Metabolite levels in Microchloropsis gaditana under very-low versus high CO2 over 24 hours

Microchloropsis gaditana is a marine microalga that accumulates oil and is studied for biofuel production. Cultures were bubbled with either very-low CO2 (300 ppm, below ambient air) or high CO2 (3%) and sampled at 6, 12 and 24 hours, and their metabolites were measured by GC-MS after trimethylsilyl derivatization. Limiting CO2 favours the oxygenation reaction of Rubisco and therefore photorespiration, whose first product, 2-phosphoglycolate, is converted to glycolate, and it also prompts algae to induce a CO2-concentrating mechanism.

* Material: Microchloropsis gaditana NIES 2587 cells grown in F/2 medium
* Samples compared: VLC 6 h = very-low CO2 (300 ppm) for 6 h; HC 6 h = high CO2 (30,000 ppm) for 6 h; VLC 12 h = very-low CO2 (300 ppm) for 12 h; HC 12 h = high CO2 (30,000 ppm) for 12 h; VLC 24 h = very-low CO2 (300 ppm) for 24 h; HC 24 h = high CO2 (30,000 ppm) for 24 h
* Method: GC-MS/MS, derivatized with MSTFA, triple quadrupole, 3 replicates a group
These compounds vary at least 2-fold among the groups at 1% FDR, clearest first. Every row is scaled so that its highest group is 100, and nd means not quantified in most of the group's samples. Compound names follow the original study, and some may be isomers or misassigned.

* Trehalose — VLC 6 h = 1, HC 6 h = 17, VLC 12 h = 1, HC 12 h = 1, VLC 24 h = 7, HC 24 h = 100
* myo-Inositol — VLC 6 h = 2, HC 6 h = 65, VLC 12 h = 2, HC 12 h = 25, VLC 24 h = 27, HC 24 h = 100
* Acetic acid — VLC 6 h = 49, HC 6 h = 16, VLC 12 h = 2, HC 12 h = 35, VLC 24 h = 88, HC 24 h = 100
* Glycolic acid — VLC 6 h = 100, HC 6 h = 15, VLC 12 h = 92, HC 12 h = 15, VLC 24 h = 87, HC 24 h = 15
* EPA — VLC 6 h = 30, HC 6 h = 100, VLC 12 h = 13, HC 12 h = 41, VLC 24 h = 19, HC 24 h = 95
* 2-Oxoglutaric acid — VLC 6 h = 19, HC 6 h = 19, VLC 12 h = 19, HC 12 h = 19, VLC 24 h = 19, HC 24 h = 100

Glycolic acid is consistently highest under very-low CO2 at all three time points and stays low under high CO2, as expected when photorespiration is more active. Trehalose and myo-inositol build up most strongly after 24 hours at high CO2, when more carbon is fixed. Variability between replicate cultures is large, so modest differences should be read with caution.